**Metabolite levels in human MDA-MB-468 breast cancer cells over 48 hours after replacing methionine with homocysteine**

MDA-MB-468 is a human triple-negative breast cancer cell line that is methionine-dependent: it cannot proliferate when methionine in the medium is replaced by homocysteine, its direct precursor, which cells must remethylate to make methionine and then the methyl donor S-adenosylmethionine (SAM). Cells kept in methionine medium were compared with cells switched to homocysteine medium for 2 to 48 hours. Primary metabolites were measured by gas chromatography–time-of-flight mass spectrometry.

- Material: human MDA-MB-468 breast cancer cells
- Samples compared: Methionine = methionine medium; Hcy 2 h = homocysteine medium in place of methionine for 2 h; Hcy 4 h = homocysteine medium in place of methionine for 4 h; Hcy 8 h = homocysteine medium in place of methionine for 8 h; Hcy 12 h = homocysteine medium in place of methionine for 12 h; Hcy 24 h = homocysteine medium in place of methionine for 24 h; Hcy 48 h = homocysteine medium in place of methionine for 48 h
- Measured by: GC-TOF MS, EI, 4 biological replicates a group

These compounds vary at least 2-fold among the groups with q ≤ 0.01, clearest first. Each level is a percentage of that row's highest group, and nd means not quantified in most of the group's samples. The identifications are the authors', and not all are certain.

| Metabolite | Methionine | Hcy 2 h | Hcy 4 h | Hcy 8 h | Hcy 12 h | Hcy 24 h | Hcy 48 h |
| --- | --- | --- | --- | --- | --- | --- | --- |
| Sorbitol | 67 | 19 | 27 | 47 | 40 | 85 | 100 |
| Guanosine | 49 | 100 | 64 | 56 | 30 | 25 | 12 |
| Adenine | 100 | 18 | 25 | 32 | 35 | 67 | 70 |
| Cysteine | 67 | 48 | 64 | 100 | 54 | 37 | 14 |
| Uridine | 60 | 100 | 63 | 45 | 25 | 23 | 11 |
| Inosine | 55 | 100 | 58 | 59 | 34 | 32 | 14 |
| 5'-Methylthioadenosine | 100 | 26 | 29 | 34 | 32 | 56 | 66 |
| 2-Hydroxyglutaric acid | 98 | 100 | 65 | 62 | 42 | 50 | 27 |
| Glycerol 3-phosphate | 43 | 31 | 38 | 60 | 60 | 91 | 100 |
| Cysteinylglycine | 100 | 35 | 58 | 65 | 35 | 29 | 13 |
| Succinic acid | 100 | 85 | 90 | 83 | 56 | 44 | 31 |
| Homoserine | 100 | 27 | 23 | 35 | 31 | 59 | 59 |
| Uracil | 85 | 100 | 79 | 75 | 48 | 44 | 29 |
| UDP-N-acetylglucosamine | 56 | 44 | 69 | 97 | 81 | 100 | 67 |
| Guanine | 65 | 100 | 75 | 71 | 53 | 55 | 24 |
| Putrescine | 36 | 35 | 43 | 35 | 33 | 29 | 100 |
| UDP-glucuronic acid | 64 | 98 | 100 | 51 | 40 | 73 | 38 |
| Adenosine | 100 | 95 | 72 | 67 | 47 | 43 | 36 |
| Glucose | 79 | 76 | 75 | 100 | 68 | 67 | 44 |
| Ribitol | 100 | 51 | 39 | 42 | 24 | 81 | 69 |
| 2,5-Dihydroxypyrazine | 84 | 57 | 75 | 100 | 64 | 53 | 40 |
| Inosine monophosphate | 100 | 76 | 64 | 69 | 69 | 38 | 48 |
| Tyrosine | 50 | 38 | 49 | 69 | 60 | 90 | 100 |
| Uridine monophosphate or Uridine 5'-monophosphate | 79 | 68 | 100 | 96 | 74 | 93 | 19 |
| Hypoxanthine | 88 | 100 | 78 | 84 | 57 | 61 | 36 |
| Tryptophan | 51 | 40 | 53 | 72 | 58 | 87 | 100 |
| CDP | 76 | 100 | 74 | 61 | 49 | 47 | 33 |
| MG 18:1 | 37 | 40 | 48 | 55 | 59 | 55 | 100 |
| Alanine | 70 | 31 | 63 | 97 | 80 | 94 | 100 |
| Isoleucine | 51 | 39 | 54 | 76 | 70 | 88 | 100 |
| Phenylalanine | 55 | 42 | 53 | 76 | 64 | 94 | 100 |
| Aspartic acid | 54 | 45 | 78 | 100 | 87 | 33 | 34 |
| Taurine | 100 | 70 | 72 | 73 | 47 | 52 | 38 |
| Glycerol 2-phosphate | 59 | 45 | 54 | 74 | 66 | 91 | 100 |
| MG 16:0 | 51 | 50 | 58 | 79 | 100 | 84 | 99 |
| Asparagine | 53 | 41 | 57 | 66 | 65 | 100 | 52 |
| Glucose 6-phosphate | 52 | 56 | 47 | 56 | 48 | 100 | 75 |
| Pyrophosphate | 78 | 46 | 70 | 66 | 77 | 100 | 77 |
| Nicotinamide | 47 | 69 | 85 | 100 | 87 | 91 | 92 |

5'-Methylthioadenosine, a by-product of polyamine synthesis from SAM, is highest in methionine medium, drops to about a quarter within 2 hours of the switch and partly recovers by 24–48 hours; homoserine follows a similar course. The nucleosides guanosine, uridine and inosine peak at 2 hours and then decline steadily, while cysteinylglycine and succinic acid fall over the time course and tyrosine and tryptophan rise. There is only one methionine-medium reference group, with no time-matched controls, so effects of time in culture cannot be separated from those of the medium switch.